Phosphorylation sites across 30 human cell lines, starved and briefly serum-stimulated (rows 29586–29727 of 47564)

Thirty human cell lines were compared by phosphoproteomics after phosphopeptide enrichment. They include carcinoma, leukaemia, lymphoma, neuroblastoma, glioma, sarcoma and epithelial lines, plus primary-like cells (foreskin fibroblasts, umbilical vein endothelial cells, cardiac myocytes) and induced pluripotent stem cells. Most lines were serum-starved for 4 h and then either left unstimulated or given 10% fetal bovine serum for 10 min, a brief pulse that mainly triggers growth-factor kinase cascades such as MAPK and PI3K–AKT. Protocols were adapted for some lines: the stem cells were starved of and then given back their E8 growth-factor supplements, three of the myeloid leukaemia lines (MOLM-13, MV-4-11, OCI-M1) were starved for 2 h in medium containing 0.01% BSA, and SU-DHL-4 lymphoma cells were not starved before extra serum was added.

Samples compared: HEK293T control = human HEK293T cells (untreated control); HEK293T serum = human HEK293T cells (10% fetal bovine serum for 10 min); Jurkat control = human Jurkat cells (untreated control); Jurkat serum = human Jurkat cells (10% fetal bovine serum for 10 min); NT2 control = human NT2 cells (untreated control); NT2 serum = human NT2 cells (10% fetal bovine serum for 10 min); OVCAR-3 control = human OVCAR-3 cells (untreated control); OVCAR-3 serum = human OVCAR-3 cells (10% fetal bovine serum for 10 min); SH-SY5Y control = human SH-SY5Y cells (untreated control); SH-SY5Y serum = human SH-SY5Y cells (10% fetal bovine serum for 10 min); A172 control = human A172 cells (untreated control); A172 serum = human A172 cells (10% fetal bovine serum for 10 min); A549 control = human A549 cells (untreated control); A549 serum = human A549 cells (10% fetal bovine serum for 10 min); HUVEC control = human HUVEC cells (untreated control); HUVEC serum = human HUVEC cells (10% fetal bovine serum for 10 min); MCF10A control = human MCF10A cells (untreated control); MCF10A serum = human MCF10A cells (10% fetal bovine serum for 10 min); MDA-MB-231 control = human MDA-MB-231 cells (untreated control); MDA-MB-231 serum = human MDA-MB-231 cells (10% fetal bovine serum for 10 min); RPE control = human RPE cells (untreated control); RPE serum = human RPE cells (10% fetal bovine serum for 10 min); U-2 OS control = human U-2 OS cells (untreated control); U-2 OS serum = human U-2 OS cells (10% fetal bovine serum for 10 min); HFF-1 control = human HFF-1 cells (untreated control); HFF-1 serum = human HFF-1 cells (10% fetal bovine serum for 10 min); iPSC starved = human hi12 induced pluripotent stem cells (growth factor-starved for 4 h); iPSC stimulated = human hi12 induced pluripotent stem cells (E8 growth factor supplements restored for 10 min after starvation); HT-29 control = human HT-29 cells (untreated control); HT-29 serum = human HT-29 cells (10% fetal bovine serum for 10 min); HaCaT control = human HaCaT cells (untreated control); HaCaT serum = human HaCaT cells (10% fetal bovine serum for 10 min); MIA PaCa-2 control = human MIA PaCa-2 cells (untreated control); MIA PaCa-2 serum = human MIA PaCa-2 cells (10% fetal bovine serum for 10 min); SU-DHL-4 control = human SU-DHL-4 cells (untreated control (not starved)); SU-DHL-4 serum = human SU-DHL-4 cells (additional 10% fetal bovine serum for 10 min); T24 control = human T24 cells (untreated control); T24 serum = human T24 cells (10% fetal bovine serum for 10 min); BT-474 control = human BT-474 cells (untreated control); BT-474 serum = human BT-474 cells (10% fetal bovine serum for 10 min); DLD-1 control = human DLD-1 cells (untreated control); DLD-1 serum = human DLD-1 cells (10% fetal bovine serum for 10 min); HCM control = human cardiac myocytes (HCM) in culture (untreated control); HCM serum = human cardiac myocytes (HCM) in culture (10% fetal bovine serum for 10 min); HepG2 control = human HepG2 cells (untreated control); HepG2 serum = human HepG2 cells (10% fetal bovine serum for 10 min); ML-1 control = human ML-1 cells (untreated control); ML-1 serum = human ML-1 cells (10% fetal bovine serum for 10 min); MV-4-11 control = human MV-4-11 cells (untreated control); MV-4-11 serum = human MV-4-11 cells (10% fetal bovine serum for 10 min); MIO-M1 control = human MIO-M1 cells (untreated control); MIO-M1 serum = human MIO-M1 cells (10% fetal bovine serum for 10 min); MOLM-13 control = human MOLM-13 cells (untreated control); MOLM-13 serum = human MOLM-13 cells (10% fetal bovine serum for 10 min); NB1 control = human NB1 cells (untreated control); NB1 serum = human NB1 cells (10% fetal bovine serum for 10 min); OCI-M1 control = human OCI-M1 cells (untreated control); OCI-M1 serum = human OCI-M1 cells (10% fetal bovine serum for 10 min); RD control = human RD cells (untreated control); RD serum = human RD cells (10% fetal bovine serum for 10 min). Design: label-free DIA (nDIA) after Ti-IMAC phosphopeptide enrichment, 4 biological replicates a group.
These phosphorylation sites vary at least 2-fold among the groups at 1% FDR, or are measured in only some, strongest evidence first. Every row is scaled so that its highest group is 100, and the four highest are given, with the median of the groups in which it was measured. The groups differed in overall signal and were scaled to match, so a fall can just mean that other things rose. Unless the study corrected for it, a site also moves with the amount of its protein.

gene,site,protein_id,protein_name,levels
CNBP,S49,P62633,CCHC-type zinc finger nucleic acid binding protein,"MIA PaCa-2 control (100), MIO-M1 serum (91), MIO-M1 control (63), OCI-M1 control (49), median of 26 (9)"
MAP2K7,S265,O14733,Dual specificity mitogen-activated protein kinase kinase 7,"RD control (100), MV-4-11 serum (84), RD serum (79), NB1 control (64), median of 18 (42)"
EYA1,T36,Q99502,Protein phosphatase EYA1,"RD serum (100), RD control (69), HFF-1 control (65), HFF-1 serum (43), median of 10 (17)"
FAM91A1,S367,Q658Y4,Protein FAM91A1,"U-2 OS control (100), MCF10A serum (78), DLD-1 serum (53), DLD-1 control (39), median of 14 (19)"
DENND2B,S522,P78524,DENN domain-containing protein 2B,"A172 control (100), RD control (51), A172 serum (38), RD serum (37), median of 12 (8)"
ARHGAP32,S1168,A7KAX9,Rho GTPase-activating protein 32,"DLD-1 serum (100), DLD-1 control (55), BT-474 serum (32), BT-474 control (27), median of 12 (14)"
WNK3,S513,Q9BYP7,Serine/threonine-protein kinase WNK3,"iPSC stimulated (100), iPSC starved (95), NT2 serum (71), U-2 OS control (34), median of 8 (26)"
ANKRD50,S1135,Q9ULJ7,Ankyrin repeat domain-containing protein 50,"HUVEC control (100), HUVEC serum (70), T24 control (34), T24 serum (31), median of 8 (26)"
BUB3,S325,O43684,Mitotic checkpoint protein BUB3,"BT-474 control (100), SU-DHL-4 control (83), Jurkat control (70), Jurkat serum (65), median of 38 (16)"
ATRX,S338,P46100,Transcriptional regulator ATRX,"MV-4-11 serum (100), MV-4-11 control (73), DLD-1 control (72), DLD-1 serum (43), median of 10 (34)"
OSMR,S889,Q99650,Oncostatin-M-specific receptor subunit beta,"T24 control (100), A549 control (95), A549 serum (73), MDA-MB-231 serum (67), median of 10 (11)"
CEP170,S724,Q5SW79,Centrosomal protein of 170 kDa,"HCM serum (100), RD control (6), SH-SY5Y serum (6), RD serum (5), median of 10 (3)"
SLC45A4,S411,Q5BKX6,Solute carrier family 45 member 4,"MOLM-13 control (100), MOLM-13 serum (47), A549 control (39), OVCAR-3 serum (17), median of 14 (6)"
ANKRD12,S1345,Q6UB98,Ankyrin repeat domain-containing protein 12,"BT-474 control (100), BT-474 serum (73), HepG2 control (72), MV-4-11 control (64), median of 20 (33)"
NFATC2,S225,Q13469,"Nuclear factor of activated T-cells, cytoplasmic 2","SU-DHL-4 serum (100), SU-DHL-4 control (65), OVCAR-3 serum (43), HepG2 serum (29), median of 10 (14)"
MICAL2,S1661,O94851,[F-actin]-monooxygenase MICAL2,"U-2 OS control (100), OVCAR-3 control (83), U-2 OS serum (80), OVCAR-3 serum (55), median of 8 (20)"
RBM27,S914,Q9P2N5,RNA-binding protein 27,"OCI-M1 serum (100), MOLM-13 control (85), OCI-M1 control (84), SU-DHL-4 control (74), median of 16 (16)"
NUMA1,S1757,Q14980,Nuclear mitotic apparatus protein 1,"HFF-1 serum (100), RPE serum (96), SH-SY5Y control (89), SH-SY5Y serum (88), median of 60 (45)"
EFCAB5,S77,A4FU69,EF-hand calcium-binding domain-containing protein 5,"HFF-1 serum (100), HFF-1 control (92), ML-1 control (55), ML-1 serum (55), median of 12 (17)"
SNAPIN,T14,O95295,SNARE-associated protein Snapin,"NB1 control (100), MV-4-11 serum (98), NB1 serum (94), MV-4-11 control (93), median of 60 (55)"
FERMT2,Y193,Q96AC1,Fermitin family homolog 2,"iPSC stimulated (100), HUVEC serum (45), A172 serum (43), HUVEC control (38), median of 16 (24)"
FGD3,S68,Q5JSP0,"FYVE, RhoGEF and PH domain-containing protein 3","MV-4-11 control (100), MV-4-11 serum (96), MOLM-13 control (65), MOLM-13 serum (62), median of 8 (21)"
HAUS6,S429,Q7Z4H7,HAUS augmin-like complex subunit 6,"SU-DHL-4 serum (100), SU-DHL-4 control (39), HepG2 serum (28), NB1 control (22), median of 14 (5)"
DENND1C,S480,Q8IV53,DENN domain-containing protein 1C,"MV-4-11 control (100), MV-4-11 serum (67), MOLM-13 serum (31), MOLM-13 control (6), median of 6 (6)"
TNKS1BP1,S446,Q9C0C2,182 kDa tankyrase-1-binding protein,"HaCaT serum (100), MCF10A control (46), HaCaT control (34), HFF-1 control (20), median of 14 (5)"
GPR153,S417,Q6NV75,Probable G-protein coupled receptor 153,"MCF10A serum (100), MCF10A control (83), HFF-1 control (25), MDA-MB-231 serum (17), median of 12 (8)"
RASAL2,S11,Q9UJF2,Ras GTPase-activating protein nGAP,"U-2 OS control (100), OVCAR-3 control (42), OVCAR-3 serum (33), U-2 OS serum (29), median of 10 (17)"
HSD11B2,S396,P80365,11-beta-hydroxysteroid dehydrogenase type 2,"iPSC stimulated (100), iPSC starved (84), NT2 control (22), MCF10A serum (19), median of 10 (16)"
SUDS3,T244,Q9H7L9,Sin3 histone deacetylase corepressor complex component SDS3,"U-2 OS serum (100), SH-SY5Y serum (85), ML-1 serum (62), NT2 serum (60), median of 20 (37)"
HUWE1,S2266,Q7Z6Z7,E3 ubiquitin-protein ligase HUWE1,"MV-4-11 control (100), MV-4-11 serum (89), SU-DHL-4 control (74), SU-DHL-4 serum (63), median of 8 (23)"
RAB8A,S111,P61006,Ras-related protein Rab-8A,"SU-DHL-4 serum (100), Jurkat control (76), SU-DHL-4 control (76), Jurkat serum (13), median of 6 (13)"
GSTO1,S23,P78417,Glutathione S-transferase omega-1,"MOLM-13 serum (100), MOLM-13 control (78), SU-DHL-4 control (35), SU-DHL-4 serum (31), median of 12 (14)"
HAT1,Y146,O14929,Histone acetyltransferase type B catalytic subunit,"HUVEC serum (100), HUVEC control (79), OCI-M1 control (16), OCI-M1 serum (14), median of 10 (7)"
ARMCX4,S440,Q5H9R4,Armadillo repeat-containing X-linked protein 4,"HCM control (100), HCM serum (80), MIO-M1 serum (15), ML-1 serum (12), median of 14 (7)"
CUL9,S286,Q8IWT3,Cullin-9,"U-2 OS control (100), Jurkat serum (71), U-2 OS serum (71), MOLM-13 control (55), median of 12 (34)"
CETN2,S20,P41208,Centrin-2,"A172 control (100), A172 serum (98), HFF-1 control (97), MIO-M1 serum (84), median of 60 (44)"
NBEAL2,Y1292,Q6ZNJ1,Neurobeachin-like protein 2,"HEK293T control (100), SH-SY5Y control (54), HFF-1 control (39), MIA PaCa-2 serum (33), median of 18 (15)"
YTHDF2,S359,Q9Y5A9,YTH domain-containing family protein 2,"OVCAR-3 serum (100), OVCAR-3 control (63), iPSC starved (58), iPSC stimulated (55), median of 16 (24)"
KNDC1,S200,Q76NI1,Kinase non-catalytic C-lobe domain-containing protein 1,"MIA PaCa-2 control (100), iPSC stimulated (68), MIA PaCa-2 serum (55), NT2 serum (50), median of 14 (21)"
CHD6,S2674,Q8TD26,Chromodomain-helicase-DNA-binding protein 6,"OCI-M1 serum (100), OCI-M1 control (74), iPSC stimulated (73), HEK293T serum (67), median of 32 (30)"
ILDR2,S410,Q71H61,Immunoglobulin-like domain-containing receptor 2,"U-2 OS control (100), ML-1 control (35), DLD-1 control (31), MIO-M1 control (30), median of 14 (5)"
PMEPA1,S182,Q969W9,Protein TMEPAI,"U-2 OS serum (100), U-2 OS control (91), A549 control (51), A549 serum (37), median of 8 (26)"
STAP2,Y250,Q9UGK3,Signal-transducing adaptor protein 2,"OVCAR-3 serum (100), OVCAR-3 control (48), MCF10A serum (8), MCF10A control (4), median of 6 (4)"
NSFL1C,S114,Q9UNZ2,NSFL1 cofactor p47,"HepG2 serum (100), HepG2 control (92), A172 serum (91), A549 control (90), median of 60 (48)"
SCAMP3,S65,O14828,Secretory carrier-associated membrane protein 3,"HCM control (100), HCM serum (66), MCF10A control (34), MCF10A serum (23), median of 16 (18)"
PHLDA2,S3,Q53GA4,Pleckstrin homology-like domain family A member 2,"MDA-MB-231 serum (100), MCF10A serum (72), HaCaT serum (57), MDA-MB-231 control (57), median of 12 (30)"
TNFAIP2,S384,Q03169,Tumor necrosis factor alpha-induced protein 2,"HT-29 control (100), HT-29 serum (71), BT-474 control (40), BT-474 serum (22), median of 10 (10)"
RREB1,S539,Q92766,Ras-responsive element-binding protein 1,"MV-4-11 serum (100), MV-4-11 control (88), OCI-M1 control (84), OCI-M1 serum (56), median of 10 (28)"
ZEB1,S642,P37275,Zinc finger E-box-binding homeobox 1,"MDA-MB-231 control (100), NB1 control (93), SH-SY5Y control (78), A172 control (76), median of 12 (56)"
ACAP2,S381,Q15057,"Arf-GAP with coiled-coil, ANK repeat and PH domain-containing protein 2","SU-DHL-4 serum (100), SU-DHL-4 control (57), OVCAR-3 control (35), Jurkat control (16), median of 6 (16)"
FNBP4,S18,Q8N3X1,Formin-binding protein 4,"SU-DHL-4 control (100), T24 control (96), SU-DHL-4 serum (84), A549 serum (82), median of 60 (33)"
RACK1,S205,P63244,Small ribosomal subunit protein RACK1,"MOLM-13 serum (100), MOLM-13 control (63), MV-4-11 serum (36), MV-4-11 control (26), median of 14 (9)"
CCDC120,T306,Q96HB5,Coiled-coil domain-containing protein 120,"HepG2 serum (100), HepG2 control (50), HEK293T control (4), HEK293T serum (<1)"
N4BP3,S536,O15049,NEDD4-binding protein 3,"iPSC stimulated (100), iPSC starved (68), NT2 serum (36), HaCaT serum (16), median of 16 (10)"
VWA5A,S202,O00534,von Willebrand factor A domain-containing protein 5A,"OCI-M1 serum (100), OCI-M1 control (88), MCF10A control (42), RD serum (29), median of 8 (23)"
AFDN,T533,P55196,Afadin,"HepG2 control (100), HepG2 serum (78), HT-29 control (60), HCM control (59), median of 18 (17)"
TARS1,S446,P26639,"Threonine--tRNA ligase 1, cytoplasmic","HFF-1 serum (100), HFF-1 control (64), iPSC starved (13), RPE serum (9), median of 8 (6)"
NBN,S509,O60934,Nibrin,"U-2 OS serum (100), MOLM-13 serum (47), MDA-MB-231 serum (43), U-2 OS control (31), median of 14 (15)"
EMG1,S5,Q92979,Ribosomal RNA small subunit methyltransferase NEP1,"NT2 control (100), NT2 serum (79), iPSC stimulated (29), iPSC starved (28), median of 26 (12)"
AIFM1,S268,O95831,"Apoptosis-inducing factor 1, mitochondrial","HepG2 control (100), T24 control (97), SU-DHL-4 control (80), ML-1 control (78), median of 32 (35)"
RFTN2,S430,Q52LD8,Raftlin-2,"HCM serum (100), HCM control (100), MIO-M1 serum (16), HUVEC control (15), median of 8 (6)"
EIF4B,S312,P23588,Eukaryotic translation initiation factor 4B,"HCM control (100), HCM serum (58), HT-29 control (43), HaCaT control (32), median of 18 (12)"
CDH7,T687,Q9ULB5,Cadherin-7,"NB1 control (100), NB1 serum (73), RD control (52), RD serum (44), median of 6 (44)"
PDZD4,S273,Q76G19,PDZ domain-containing protein 4,"NB1 control (100), iPSC starved (88), iPSC stimulated (68), NB1 serum (56), median of 8 (46)"
PCNT,S682,O95613,Pericentrin,"OCI-M1 control (100), MOLM-13 serum (58), MOLM-13 control (43), RD serum (39), median of 22 (21)"
NUMA1,S474,Q14980,Nuclear mitotic apparatus protein 1,"MV-4-11 serum (100), MV-4-11 control (91), OCI-M1 serum (89), MOLM-13 control (78), median of 16 (34)"
BEGAIN,S373,Q9BUH8,Brain-enriched guanylate kinase-associated protein,"NB1 control (100), NB1 serum (43), SH-SY5Y control (31), SH-SY5Y serum (25), median of 8 (17)"
CARD6,S854,Q9BX69,Caspase recruitment domain-containing protein 6,"HCM serum (100), HCM control (74), HT-29 control (14), HUVEC serum (12), median of 8 (2)"
LZTS1,S283,Q9Y250,Leucine zipper putative tumor suppressor 1,"NT2 control (100), RD control (67), SH-SY5Y control (44), RD serum (29), median of 12 (21)"
RIPOR2,S37,Q9Y4F9,Rho family-interacting cell polarization regulator 2,"RD control (100), RD serum (81), SU-DHL-4 control (13), NT2 control (8), median of 8 (7)"
GLI3,S907,P10071,Transcriptional activator GLI3,"MIO-M1 serum (100), MCF10A control (54), MCF10A serum (47), RD control (46), median of 10 (25)"
PRKD1,S738,Q15139,Serine/threonine-protein kinase D1,"OVCAR-3 serum (100), OVCAR-3 control (69), U-2 OS serum (16), HEK293T serum (5), median of 6 (5)"
PCNT,S1688,O95613,Pericentrin,"SU-DHL-4 serum (100), SU-DHL-4 control (99), MOLM-13 serum (72), MV-4-11 serum (39), median of 12 (20)"
SLC43A1,S237,O75387,Large neutral amino acids transporter small subunit 3,"SU-DHL-4 serum (100), SU-DHL-4 control (68), HepG2 serum (20), HT-29 control (20), median of 12 (4)"
C1orf226,S18,A1L170,Uncharacterized protein C1orf226,"BT-474 control (100), BT-474 serum (76), DLD-1 control (69), DLD-1 serum (41), median of 12 (16)"
AHNAK2,S2042,Q8IVF2,Protein AHNAK2,"HFF-1 serum (100), A172 serum (92), RPE serum (29), A172 control (15), median of 8 (5)"
SCAF1,T426,Q9H7N4,"Splicing factor, arginine/serine-rich 19","OCI-M1 control (100), NB1 control (91), ML-1 serum (58), ML-1 control (57), median of 26 (26)"
IRX1,S280,P78414,Iroquois-class homeodomain protein IRX-1,"OCI-M1 control (100), OCI-M1 serum (86), A172 control (9), A172 serum (7), median of 8 (7)"
ARHGAP32,S2016,A7KAX9,Rho GTPase-activating protein 32,"BT-474 control (100), DLD-1 serum (36), DLD-1 control (34), HaCaT serum (31), median of 8 (27)"
HUWE1,T1123,Q7Z6Z7,E3 ubiquitin-protein ligase HUWE1,"BT-474 serum (100), A172 serum (15), A172 control (11), RD control (7), median of 8 (5)"
GRAMD2B,S58,Q96HH9,GRAM domain-containing protein 2B,"OVCAR-3 control (100), OVCAR-3 serum (89), MIO-M1 serum (70), MIO-M1 control (68), median of 14 (25)"
BRPF3,S76,Q9ULD4,Bromodomain and PHD finger-containing protein 3,"BT-474 serum (100), MOLM-13 serum (91), iPSC stimulated (76), BT-474 control (75), median of 18 (42)"
MYLK,S18,Q15746,"Myosin light chain kinase, smooth muscle","HFF-1 serum (100), HFF-1 control (89), HCM serum (22), HCM control (19), median of 6 (19)"
CDKL5,Y469,O76039,Cyclin-dependent kinase-like 5,"iPSC starved (100), ML-1 control (86), ML-1 serum (84), iPSC stimulated (76), median of 38 (28)"
HRNR,S1008,Q86YZ3,Hornerin,"HaCaT control (100), SU-DHL-4 control (70), ML-1 control (55), Jurkat control (53), median of 30 (25)"
EPS8L2,S310,Q9H6S3,Epidermal growth factor receptor kinase substrate 8-like protein 2,"DLD-1 serum (100), DLD-1 control (63), MCF10A control (51), HT-29 serum (40), median of 8 (21)"
ZNF326,S212,Q5BKZ1,DBIRD complex subunit ZNF326,"SU-DHL-4 control (100), OCI-M1 control (5), SU-DHL-4 serum (4), DLD-1 serum (3), median of 8 (2)"
PTPN18,T409,Q99952,Tyrosine-protein phosphatase non-receptor type 18,"MCF10A control (100), HCM control (89), BT-474 serum (67), HCM serum (57), median of 8 (52)"
FRMD4A,T846,Q9P2Q2,FERM domain-containing protein 4A,"A172 serum (100), HCM control (92), A172 control (89), MIO-M1 control (79), median of 28 (23)"
HOXA3,S263,O43365,Homeobox protein Hox-A3,"A549 serum (100), A549 control (96), MCF10A control (87), OVCAR-3 control (70), median of 22 (36)"
PITPNM2,S1326,Q9BZ72,Membrane-associated phosphatidylinositol transfer protein 2,"RPE serum (100), HCM control (62), MIO-M1 serum (48), HCM serum (34), median of 8 (25)"
BAG6,S964,P46379,Large proline-rich protein BAG6,"A172 control (100), A172 serum (98), U-2 OS control (93), MCF10A control (89), median of 60 (65)"
UTP20,T1741,O75691,Small subunit processome component 20 homolog,"A549 control (100), HepG2 control (95), HepG2 serum (91), A549 serum (91), median of 60 (48)"
NIPBL,S284,Q6KC79,Nipped-B-like protein,"HaCaT control (100), SH-SY5Y control (60), SU-DHL-4 control (51), SU-DHL-4 serum (50), median of 20 (22)"
ZNF783,S238,Q6ZMS7,Zinc finger protein 783,"HEK293T serum (100), HEK293T control (55), BT-474 serum (32), BT-474 control (31), median of 12 (12)"
MAPT,S733,P10636,Microtubule-associated protein tau,"NB1 serum (100), NB1 control (82), BT-474 control (26), BT-474 serum (17), median of 8 (14)"
NCR3LG1,S307,Q68D85,Natural cytotoxicity triggering receptor 3 ligand 1,"HepG2 serum (100), NB1 control (85), HepG2 control (66), NB1 serum (60), median of 10 (19)"
ZFYVE26,S1782,Q68DK2,Zinc finger FYVE domain-containing protein 26,"NB1 serum (100), NB1 control (<1)"
SZT2,S2899,Q5T011,KICSTOR complex protein SZT2,"RD serum (100), BT-474 control (94), RD control (91), ML-1 control (89), median of 44 (33)"
TSNARE1,S375,Q96NA8,t-SNARE domain-containing protein 1,"MIA PaCa-2 serum (100), MIA PaCa-2 control (63), NT2 control (28), ML-1 serum (21), median of 18 (10)"
RUNX2,Y299,Q13950,Runt-related transcription factor 2,"U-2 OS serum (100), U-2 OS control (93), MDA-MB-231 control (89), RPE serum (85), median of 26 (32)"
ARHGAP10,S91,A1A4S6,Rho GTPase-activating protein 10,"ML-1 control (100), ML-1 serum (99), MCF10A control (81), MCF10A serum (63), median of 6 (63)"
JADE3,S585,Q92613,Protein Jade-3,"U-2 OS serum (100), U-2 OS control (87), BT-474 serum (34), HT-29 control (25), median of 18 (17)"
SPATA2,S253,Q9UM82,Spermatogenesis-associated protein 2,"U-2 OS serum (100), OVCAR-3 serum (91), T24 serum (84), NT2 serum (53), median of 34 (14)"
LIMA1,Y229,Q9UHB6,LIM domain and actin-binding protein 1,"HaCaT control (100), HFF-1 serum (12), HFF-1 control (8), MIA PaCa-2 control (8), median of 24 (4)"
SLX4,T1072,Q8IY92,Structure-specific endonuclease subunit SLX4,"NT2 control (100), HEK293T control (66), MV-4-11 control (59), OCI-M1 control (42), median of 20 (15)"
JCAD,S400,Q9P266,Junctional cadherin 5-associated protein,"HFF-1 serum (100), HFF-1 control (84), HUVEC control (60), HUVEC serum (37), median of 6 (37)"
XPO5,S826,Q9HAV4,Exportin-5,"HepG2 control (100), HepG2 serum (97), NB1 control (38), HaCaT control (33), median of 28 (18)"
ZC3H14,S515,Q6PJT7,Zinc finger CCCH domain-containing protein 14,"HaCaT control (100), HaCaT serum (91), HT-29 control (76), HT-29 serum (74), median of 60 (47)"
SPTAN1,S1363,Q13813,"Spectrin alpha chain, non-erythrocytic 1","HUVEC control (100), HCM control (90), HUVEC serum (53), HCM serum (35), median of 6 (35)"
PRAM1,S484,Q96QH2,PML-RARA-regulated adapter molecule 1,"MV-4-11 control (100), MV-4-11 serum (89), MOLM-13 control (82), MOLM-13 serum (53), median of 6 (53)"
LDLR,S820,P01130,Low-density lipoprotein receptor,"HepG2 serum (100), HepG2 control (95), NB1 serum (35), NB1 control (28), median of 12 (14)"
KIF26B,S27,Q2KJY2,Kinesin-like protein KIF26B,"NB1 serum (100), NB1 control (53), SH-SY5Y serum (7), SH-SY5Y control (5)"
RBM15B,S265 and/or S267,Q8NDT2,Putative RNA-binding protein 15B,"SH-SY5Y control (100), Jurkat serum (99), Jurkat control (98), SH-SY5Y serum (91), median of 60 (51)"
RBM6,S380,P78332,RNA-binding protein 6,"MIO-M1 serum (100), NB1 control (20), NB1 serum (15), MOLM-13 control (7), median of 12 (2)"
DAAM1,S602,Q9Y4D1,Disheveled-associated activator of morphogenesis 1,"SU-DHL-4 control (100), HaCaT serum (97), SU-DHL-4 serum (91), HepG2 serum (64), median of 12 (16)"
DBN1,S342,Q16643,Drebrin,"A172 control (100), SH-SY5Y serum (88), A172 serum (74), NB1 control (49), median of 10 (40)"
ANK2,S2213,Q01484,Ankyrin-2,"NB1 serum (100), NB1 control (93), SH-SY5Y serum (13), iPSC starved (1), median of 6 (1)"
CNNM1,S722,Q9NRU3,Metal transporter CNNM1,"A549 control (100), ML-1 control (92), HepG2 control (92), NB1 control (81), median of 18 (46)"
ASH1L,Y188,Q9NR48,Histone-lysine N-methyltransferase ASH1L,"HaCaT control (100), SH-SY5Y serum (76), MIA PaCa-2 control (68), SH-SY5Y control (65), median of 8 (39)"
DDN,S389,O94850,Dendrin,"OCI-M1 control (100), OCI-M1 serum (77), NB1 control (16), MOLM-13 control (10), median of 10 (5)"
RAP1GAP2,S609,Q684P5,Rap1 GTPase-activating protein 2,"iPSC stimulated (100), iPSC starved (92), NT2 serum (91), NT2 control (80), median of 10 (42)"
SRRM2,S908,Q9UQ35,Serine/arginine repetitive matrix protein 2,"SU-DHL-4 serum (100), HEK293T control (99), SU-DHL-4 control (96), Jurkat control (86), median of 20 (26)"
LCP1,Y598,P13796,Plastin-2,"SU-DHL-4 control (100), SU-DHL-4 serum (69), MOLM-13 control (30), MOLM-13 serum (25), median of 10 (13)"
FAM169A,S435,Q9Y6X4,Soluble lamin-associated protein of 75 kDa,"iPSC stimulated (100), Jurkat control (67), Jurkat serum (56), NT2 serum (43), median of 12 (8)"
EPB41L3,S404,Q9Y2J2,Band 4.1-like protein 3,"OVCAR-3 serum (100), OVCAR-3 control (71), NT2 serum (28), NT2 control (14), median of 8 (6)"
RACK1,T24,P63244,Small ribosomal subunit protein RACK1,"MOLM-13 serum (100), MOLM-13 control (77), MV-4-11 control (15), MV-4-11 serum (12), median of 6 (12)"
TRAPPC8,S259,Q9Y2L5,Trafficking protein particle complex subunit 8,"HCM serum (100), HCM control (31), MIO-M1 serum (11), HFF-1 serum (2), median of 6 (2)"
R3HDM1,S299,Q15032,R3H domain-containing protein 1,"ML-1 serum (100), MCF10A serum (85), MV-4-11 serum (52), MV-4-11 control (48), median of 22 (10)"
KAT2B,S117,Q92831,Histone acetyltransferase KAT2B,"MIO-M1 control (100), MIO-M1 serum (73), A172 control (31), RPE serum (28), median of 26 (14)"
FAH,T313,P16930,Fumarylacetoacetase,"HepG2 serum (100), HepG2 control (62), ML-1 control (48), HCM control (45), median of 16 (17)"
SIRT1,S508,Q96EB6,NAD-dependent protein deacetylase sirtuin-1,"HUVEC control (100), HUVEC serum (<1)"
GBF1,S992,Q92538,Golgi-specific brefeldin A-resistance guanine nucleotide exchange factor 1,"OCI-M1 control (100), MIA PaCa-2 control (94), MIA PaCa-2 serum (86), OCI-M1 serum (85), median of 32 (23)"
KHSRP,T100,Q92945,Far upstream element-binding protein 2,"HepG2 serum (100), HepG2 control (96), HEK293T control (91), RPE serum (88), median of 60 (63)"
TLE3,Y238,Q04726,Transducin-like enhancer protein 3,"Jurkat control (100), OCI-M1 serum (54), Jurkat serum (33), SU-DHL-4 serum (16), median of 30 (7)"
TOB2,S222,Q14106,Protein Tob2,"BT-474 serum (100), BT-474 control (86), DLD-1 control (80), ML-1 control (75), median of 32 (37)"
RRP1B,S422,Q14684,Ribosomal RNA processing protein 1 homolog B,"SU-DHL-4 control (100), MOLM-13 control (90), SU-DHL-4 serum (83), MOLM-13 serum (80), median of 20 (24)"
PRRC2C,S1449,Q9Y520,Protein PRRC2C,"HT-29 serum (100), HCM control (91), HUVEC control (88), MDA-MB-231 control (81), median of 30 (31)"
LNPK,S384,Q9C0E8,Endoplasmic reticulum junction formation protein lunapark,"RPE serum (100), MDA-MB-231 serum (82), A172 serum (68), OCI-M1 serum (55), median of 58 (33)"
TPCN1,S795,Q9ULQ1,Two pore channel protein 1,"SU-DHL-4 serum (100), HCM serum (75), MCF10A control (66), MCF10A serum (57), median of 14 (23)"
FAM110A,S243,Q9BQ89,Protein FAM110A,"MV-4-11 serum (100), MV-4-11 control (72), OCI-M1 serum (69), OCI-M1 control (49), median of 10 (21)"
MYOZ2,T107,Q9NPC6,Myozenin-2,"RD serum (100), RD control (100), HUVEC control (11), HUVEC serum (8), median of 6 (8)"